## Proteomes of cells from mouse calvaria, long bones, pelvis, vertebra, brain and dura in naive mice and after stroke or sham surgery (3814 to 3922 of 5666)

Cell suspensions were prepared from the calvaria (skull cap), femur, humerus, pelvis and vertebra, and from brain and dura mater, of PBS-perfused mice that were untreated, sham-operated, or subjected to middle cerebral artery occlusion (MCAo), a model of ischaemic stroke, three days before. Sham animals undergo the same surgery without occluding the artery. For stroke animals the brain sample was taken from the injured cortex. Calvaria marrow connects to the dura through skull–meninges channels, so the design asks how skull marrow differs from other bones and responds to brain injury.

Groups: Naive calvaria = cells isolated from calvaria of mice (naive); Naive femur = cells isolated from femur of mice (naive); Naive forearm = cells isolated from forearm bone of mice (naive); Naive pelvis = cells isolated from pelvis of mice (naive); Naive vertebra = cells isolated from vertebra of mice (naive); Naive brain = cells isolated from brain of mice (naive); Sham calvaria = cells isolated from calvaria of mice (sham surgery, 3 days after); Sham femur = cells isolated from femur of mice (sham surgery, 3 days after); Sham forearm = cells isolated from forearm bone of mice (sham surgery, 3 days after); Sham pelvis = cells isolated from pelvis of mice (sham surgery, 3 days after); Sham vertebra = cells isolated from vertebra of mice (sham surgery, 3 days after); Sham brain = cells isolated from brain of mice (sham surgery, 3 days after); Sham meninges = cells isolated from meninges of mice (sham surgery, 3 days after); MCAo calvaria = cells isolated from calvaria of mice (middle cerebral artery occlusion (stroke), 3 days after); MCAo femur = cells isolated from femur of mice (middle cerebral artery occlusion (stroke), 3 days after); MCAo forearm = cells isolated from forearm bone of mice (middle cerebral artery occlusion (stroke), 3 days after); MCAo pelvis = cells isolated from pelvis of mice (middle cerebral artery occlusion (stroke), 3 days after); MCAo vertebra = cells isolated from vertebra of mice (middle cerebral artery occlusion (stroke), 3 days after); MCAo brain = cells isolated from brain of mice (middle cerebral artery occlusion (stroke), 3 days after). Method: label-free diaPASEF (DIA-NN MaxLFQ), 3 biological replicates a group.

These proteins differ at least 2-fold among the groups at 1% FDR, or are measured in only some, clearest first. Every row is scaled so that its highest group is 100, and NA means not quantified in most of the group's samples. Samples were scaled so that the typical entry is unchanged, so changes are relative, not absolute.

gene,name,Naive calvaria,Naive femur,Naive forearm,Naive pelvis,Naive vertebra,Naive brain,Sham calvaria,Sham femur,Sham forearm,Sham pelvis,Sham vertebra,Sham brain,Sham meninges,MCAo calvaria,MCAo femur,MCAo forearm,MCAo pelvis,MCAo vertebra,MCAo brain
Cct5,T-complex protein 1 subunit epsilon,88,87,82,80,76,77,77,95,77,71,73,72,43,89,74,100,90,80,73
Ap3b1,AP-3 complex subunit beta-1,82,65,79,71,70,50,60,69,71,70,67,39,90,77,100,69,82,99,30
Taf4,TATA-box-binding protein-associated factor 4,18,36,32,34,26,NA,NA,28,33,36,23,NA,NA,NA,100,21,22,20,NA
Ndst2,Bifunctional heparan sulfate N-deacetylase/N-sulfotransferase 2,28,20,33,21,23,100,NA,15,16,21,24,NA,NA,NA,NA,19,NA,22,73
Amdhd2,N-acetylglucosamine-6-phosphate deacetylase,69,66,69,70,60,39,53,72,73,64,58,43,NA,84,100,92,84,97,42
Efr3a,Protein EFR3 homolog A,NA,52,51,53,54,100,NA,46,40,41,47,71,63,50,59,43,43,46,61
Bclaf1,Bcl-2-associated transcription factor 1,55,82,70,68,53,39,97,98,100,91,74,90,84,77,69,79,69,64,63
Ces2g,Carboxylic ester hydrolase,73,93,84,84,67,NA,52,67,60,64,61,NA,37,51,100,64,70,51,NA
Gnl2,Nucleolar GTP-binding protein 2,65,74,64,55,53,66,84,67,86,63,62,42,52,NA,100,54,64,53,23
Smc2,Structural maintenance of chromosomes protein 2,64,92,78,85,67,NA,65,100,89,84,66,NA,NA,58,86,85,73,60,NA
Fam234b,Protein FAM234B,50,53,46,55,46,80,NA,28,31,24,29,97,NA,NA,NA,31,30,NA,100
Abtb3,Ankyrin repeat- and BTB/POZ domain-containing protein 3,NA,31,32,31,NA,56,NA,36,22,21,20,100,NA,NA,NA,38,NA,NA,34
Rptor,Regulatory-associated protein of mTOR,NA,NA,40,NA,88,100,NA,NA,47,32,45,85,NA,NA,NA,NA,NA,NA,79
Gdap2,Ganglioside-induced differentiation-associated protein 2,28,26,23,35,32,60,NA,26,NA,37,24,NA,NA,NA,28,43,33,30,100
Myo9b,Unconventional myosin-IXb,28,39,32,40,32,NA,100,30,33,33,32,72,NA,48,33,34,30,35,NA
Lipa,Lysosomal acid lipase/cholesteryl ester hydrolase,21,29,25,26,23,NA,14,22,28,30,22,NA,49,19,100,16,18,19,NA
Ppfia2,Liprin-alpha-2,29,NA,31,26,NA,73,NA,NA,30,NA,30,100,NA,NA,NA,28,21,40,93
Kctd15,BTB/POZ domain-containing protein KCTD15,NA,NA,NA,NA,NA,NA,50,84,71,67,100,47,68,60,49,24,16,NA,64
Myo1g,Unconventional myosin-Ig,84,67,72,69,62,NA,90,80,79,80,87,NA,36,81,83,99,98,100,NA
Cd163,Scavenger receptor cysteine-rich type 1 protein M130,39,42,32,33,37,NA,43,51,42,56,51,NA,100,44,51,58,39,40,NA
Usp1,Ubiquitin carboxyl-terminal hydrolase 1,NA,NA,28,NA,NA,43,NA,25,37,28,NA,100,NA,NA,91,NA,NA,NA,64
Lrrc8c,Volume-regulated anion channel subunit LRRC8C,NA,24,27,NA,26,58,NA,27,28,NA,27,100,NA,NA,45,50,29,28,50
Mcur1,Mitochondrial calcium uniporter regulator 1,NA,NA,NA,NA,50,55,NA,NA,NA,NA,23,44,100,NA,NA,NA,NA,NA,NA
Ap1m1,AP-1 complex subunit mu-1,64,43,48,48,49,100,52,48,42,40,42,76,41,54,42,50,52,54,61
Mea1,Male-enhanced antigen 1,NA,NA,46,NA,31,NA,NA,56,NA,66,NA,100,NA,NA,NA,20,NA,NA,63
Wdr48,WD repeat-containing protein 48,NA,15,20,20,33,66,NA,38,41,19,30,100,NA,NA,16,34,20,31,58
Pik3r4,Phosphoinositide 3-kinase regulatory subunit 4,50,36,44,38,39,100,36,33,35,37,30,61,NA,34,68,34,38,37,51
Pus7,Pseudouridylate synthase 7 homolog,NA,81,52,61,55,NA,NA,68,67,65,51,NA,NA,NA,100,66,75,39,NA
Slc37a2,Glucose-6-phosphate exchanger SLC37A2,57,40,43,39,60,NA,73,29,45,54,100,NA,NA,98,48,44,38,51,NA
Wbp11,WW domain-binding protein 11,46,77,55,75,54,NA,NA,76,80,60,55,52,NA,59,100,84,63,55,NA
Rela,Transcription factor p65,55,50,52,45,39,NA,50,59,63,49,40,24,NA,60,100,54,68,50,NA
Hpca,Neuron-specific calcium-binding protein hippocalcin,NA,NA,NA,NA,NA,31,NA,NA,NA,NA,NA,76,NA,NA,NA,NA,NA,NA,100
Psmb4,Proteasome subunit beta type-4,65,51,60,51,59,51,59,49,43,38,44,38,36,100,62,73,76,64,72
Akap7,A-kinase anchor protein 7 isoform gamma,NA,NA,NA,NA,NA,42,NA,NA,NA,NA,NA,77,NA,NA,NA,NA,NA,NA,100
Atrx,Transcriptional regulator ATRX,54,63,68,61,55,31,53,72,61,69,69,43,100,97,62,75,89,63,32
Rdx,Radixin,54,65,64,65,58,40,100,68,76,66,70,52,68,61,69,64,64,63,54
Tpd52l1,Tumor protein D53,NA,NA,NA,NA,NA,46,NA,19,NA,NA,NA,65,NA,NA,NA,NA,NA,NA,100
Tfg,TFG protein,44,43,42,42,43,70,49,44,35,32,40,100,43,55,30,42,37,30,87
Mtor,Serine/threonine-protein kinase mTOR,33,39,45,33,30,100,NA,33,36,29,32,69,NA,70,75,37,33,43,62
Rfk,Riboflavin kinase,NA,44,37,52,43,35,NA,52,79,69,65,33,100,NA,82,25,33,33,29
Tmcc2,Transmembrane and coiled-coil domains protein 2,NA,100,83,92,68,33,88,81,71,78,69,38,NA,NA,89,62,56,53,55
Ttll1,Polyglutamylase complex subunit TTLL1,NA,37,41,NA,NA,86,NA,NA,37,29,NA,99,NA,NA,NA,NA,35,NA,100
Rab3gap2,Rab3 GTPase-activating protein non-catalytic subunit,51,42,44,43,49,100,69,43,49,52,43,80,NA,NA,59,40,48,52,82
Diras1,GTP-binding protein Di-Ras1,NA,NA,NA,NA,NA,100,NA,NA,NA,NA,NA,65,NA,NA,NA,NA,22,19,66
Atg12,Ubiquitin-like protein ATG12,NA,34,28,35,34,42,NA,24,27,25,18,29,NA,26,NA,38,29,21,100
Nefh,Neurofilament heavy polypeptide,NA,35,25,31,25,57,NA,32,33,34,33,79,17,NA,22,NA,44,40,100
Ppil3,Peptidyl-prolyl cis-trans isomerase-like 3,NA,62,69,57,55,NA,NA,64,65,55,43,27,NA,NA,100,54,71,61,67
Atp6v0d2,V-type proton ATPase subunit d 2,97,47,39,53,100,NA,NA,23,32,39,52,81,NA,100,NA,53,33,57,NA
Haghl,Hydroxyacylglutathione hydrolase-like protein,NA,NA,NA,NA,NA,69,NA,NA,NA,NA,23,58,NA,NA,NA,NA,NA,NA,100
Ufsp2,Ufm1-specific protease 2,57,80,84,83,100,94,30,67,75,98,85,76,53,79,72,67,99,98,59
Entpd1,Ectonucleoside triphosphate diphosphohydrolase 1,75,67,56,59,81,34,NA,72,63,60,75,58,100,76,58,60,52,59,37
Rbx1,E3 ubiquitin-protein ligase RBX1,50,45,47,44,59,90,49,38,40,32,34,73,44,63,32,54,42,34,100
Psmg1,Proteasome assembly chaperone 1,NA,NA,19,NA,NA,NA,NA,49,65,40,53,NA,NA,NA,100,30,40,29,23
Evi2b,Protein EVI2B,48,100,89,88,69,NA,43,48,81,77,70,NA,NA,58,16,61,70,41,NA
Nup188,Nucleoporin NUP188,83,88,100,99,89,53,57,55,64,66,73,36,52,66,63,78,90,73,15
Clcn4,H(+)/Cl(-) exchange transporter 4,NA,NA,NA,NA,NA,100,NA,NA,NA,NA,22,60,NA,NA,NA,NA,NA,NA,70
Zfyve1,Zinc finger FYVE domain-containing protein 1,NA,32,35,36,27,86,NA,29,38,39,42,100,NA,NA,NA,57,25,26,69
Npy,Pro-neuropeptide Y,NA,NA,NA,NA,NA,25,NA,NA,NA,NA,NA,100,NA,NA,NA,NA,NA,NA,94
Glrx3,Glutaredoxin-3,53,83,78,83,67,59,44,100,83,84,78,75,34,61,31,78,81,60,68
Ralgapa1,Ral GTPase-activating protein subunit alpha-1,41,41,41,29,33,100,NA,31,43,71,39,85,NA,NA,54,39,31,39,95
Cbr4,3-oxoacyl-[acyl-carrier-protein] reductase,NA,31,37,39,100,98,NA,34,44,51,71,45,87,NA,89,35,48,79,50
Ubl5,Ubiquitin-like protein 5,36,68,95,76,75,35,91,100,92,86,83,55,78,68,76,93,83,68,39
Gpc6,Glypican-6,NA,NA,NA,NA,NA,32,NA,NA,NA,NA,27,48,100,NA,NA,NA,NA,NA,36
Hmox2,Heme oxygenase 2,54,83,80,80,76,81,67,99,85,91,80,72,76,60,33,69,75,66,100
Sypl2,Synaptophysin-like protein 2,NA,NA,NA,NA,87,NA,NA,NA,NA,NA,16,NA,NA,NA,NA,NA,NA,100,NA
Cul2,Cullin-2,44,40,44,42,46,100,64,40,40,43,37,81,NA,50,38,32,42,43,61
Nlgn3,Neuroligin-3,NA,NA,38,NA,NA,73,NA,NA,NA,NA,NA,100,NA,NA,NA,24,NA,NA,78
Pcdh7,Protocadherin 7,NA,NA,NA,NA,NA,50,NA,NA,NA,NA,19,72,NA,NA,NA,NA,NA,22,100
Ass1,Argininosuccinate synthase,78,38,54,50,52,81,89,41,40,42,35,62,87,100,65,60,62,62,39
Gabrb3,Gamma-aminobutyric acid receptor subunit beta-3,NA,NA,NA,NA,NA,100,NA,NA,NA,NA,NA,49,NA,NA,NA,NA,NA,NA,38
Atad1,Outer mitochondrial transmembrane helix translocase,59,40,44,46,79,86,47,43,42,48,67,87,100,59,81,40,45,83,70
Anxa10,Annexin A10,19,51,42,42,31,NA,NA,55,61,52,47,NA,100,45,65,33,42,29,24
Brix1,Ribosome biogenesis protein BRX1 homolog,64,86,76,91,83,47,32,71,71,100,54,NA,NA,52,95,60,85,82,NA
Mecr,"Enoyl-[acyl-carrier-protein] reductase, mitochondrial",47,39,42,46,68,70,47,32,35,39,61,68,81,NA,100,37,37,44,67
Kiaa1671,Uncharacterized protein KIAA1671,NA,NA,NA,NA,NA,43,NA,NA,NA,NA,NA,91,NA,NA,NA,NA,NA,NA,100
Tsc2,Tuberin,NA,64,42,46,42,100,NA,51,80,48,54,77,NA,87,NA,NA,39,NA,86
Akap11,A kinase (PRKA) anchor protein 11,31,70,64,63,56,34,44,72,63,70,62,38,NA,74,44,100,67,68,60
Rnf213,E3 ubiquitin-protein ligase RNF213,54,38,42,40,35,29,52,38,37,36,37,NA,100,52,62,41,49,45,65
Q80WR5,UPF0688 protein C1orf174 homolog,38,93,61,70,63,NA,NA,100,94,63,53,NA,NA,NA,79,88,88,38,NA
Psmd1,26S proteasome non-ATPase regulatory subunit 1,93,85,89,83,69,77,75,74,77,74,75,50,44,85,97,97,100,84,85
Flii,Protein flightless-1 homolog,72,65,78,76,80,47,76,84,83,79,73,53,NA,100,81,93,91,77,51
Sos1,Son of sevenless homolog 1,NA,26,NA,NA,30,64,NA,NA,25,NA,NA,33,NA,NA,100,38,26,NA,35
C2cd3,C2 domain-containing protein 3,NA,55,43,42,36,NA,NA,100,56,56,31,NA,NA,NA,NA,74,96,NA,NA
Tomm40,Mitochondrial import receptor subunit TOM40 homolog,66,47,40,51,90,100,96,58,56,69,87,87,90,58,83,41,62,74,75
Arhgef10,Rho guanine nucleotide exchange factor 10,NA,69,43,48,21,NA,NA,100,57,63,40,NA,NA,NA,NA,47,NA,NA,NA
Kyat1,Kynurenine--oxoglutarate transaminase 1,NA,36,32,51,51,81,NA,26,31,NA,36,43,NA,NA,100,31,44,44,53
Mrpl2,Large ribosomal subunit protein uL2m,NA,56,NA,80,63,100,NA,NA,45,30,41,42,NA,NA,49,50,27,49,NA
Rrp9,U3 small nucleolar RNA-interacting protein 2,NA,17,24,23,24,NA,NA,35,41,28,21,NA,NA,48,100,40,38,28,NA
Use1,Vesicle transport protein USE1,71,85,90,88,100,40,NA,88,68,95,67,NA,NA,NA,71,75,82,75,40
Lin7b,Protein lin-7 homolog B,NA,NA,NA,NA,42,74,NA,NA,NA,NA,NA,68,NA,NA,NA,NA,NA,NA,100
Map3k13,Mitogen-activated protein kinase kinase kinase 13,NA,NA,NA,NA,89,24,NA,NA,NA,NA,NA,NA,NA,NA,NA,NA,NA,100,NA
Qdpr,Dihydropteridine reductase,43,46,32,50,44,80,37,35,40,42,55,60,36,37,100,39,37,37,89
Aifm1,"Apoptosis-inducing factor 1, mitochondrial",58,47,48,52,100,64,48,55,49,59,91,53,77,55,50,51,56,89,56
Dkc1,H/ACA ribonucleoprotein complex subunit DKC1,59,59,70,55,73,37,84,76,70,65,70,47,100,89,70,81,69,89,NA
Itpr3,"Inositol 1,4,5-trisphosphate-gated calcium channel ITPR3",38,21,24,22,26,72,100,17,20,18,19,26,52,NA,46,26,25,32,26
Pdlim2,PDZ and LIM domain protein 2,43,62,70,70,55,NA,100,70,72,81,74,NA,32,54,53,56,65,56,NA
Vti1a,Vesicle transport through interaction with t-SNAREs homolog 1A,NA,38,30,31,25,41,NA,37,50,42,29,84,NA,24,51,28,25,NA,100
Mcm4,DNA replication licensing factor MCM4,54,58,59,56,45,NA,50,61,58,58,48,100,NA,46,41,55,57,43,NA
Clcn6,H(+)/Cl(-) exchange transporter 6,NA,NA,NA,NA,NA,100,NA,NA,NA,NA,25,84,NA,NA,NA,NA,NA,NA,51
Prg2,Bone marrow proteoglycan,52,25,36,31,25,NA,75,44,73,45,77,NA,NA,33,100,30,45,56,NA
Rusc1,AP-4 complex accessory subunit RUSC1,NA,100,70,79,66,NA,NA,61,69,67,80,NA,NA,NA,27,NA,NA,NA,NA
Ndufaf1,"Complex I intermediate-associated protein 30, mitochondrial",NA,42,42,44,77,77,NA,36,44,45,73,100,NA,NA,64,53,48,83,91
Grm1,Metabotropic glutamate receptor 1,42,40,47,41,34,100,29,33,28,35,29,69,31,25,NA,43,42,23,60
Nmes1,Normal mucosa of esophagus-specific gene 1 protein,17,13,16,16,14,NA,33,25,29,47,53,NA,NA,17,100,19,28,23,3
Smarca2,SWI/SNF-related matrix-associated actin-dependent regulator of chromatin subfamily A member 2,100,53,60,59,58,32,NA,87,81,85,66,65,NA,NA,91,61,53,80,28
Ipo9,Importin-9,82,74,86,76,69,100,NA,50,45,39,42,62,45,77,77,71,77,65,76
Ciao1,Probable cytosolic iron-sulfur protein assembly protein CIAO1,73,68,69,62,52,39,100,65,61,57,62,31,NA,66,66,66,59,56,42
Tsg101,Tumor susceptibility gene 101 protein,45,44,46,46,46,100,43,42,37,40,39,75,46,50,40,48,41,43,96
Ctdspl2,CTD small phosphatase-like protein 2,68,78,74,84,58,NA,NA,98,81,100,68,NA,NA,46,54,65,78,49,NA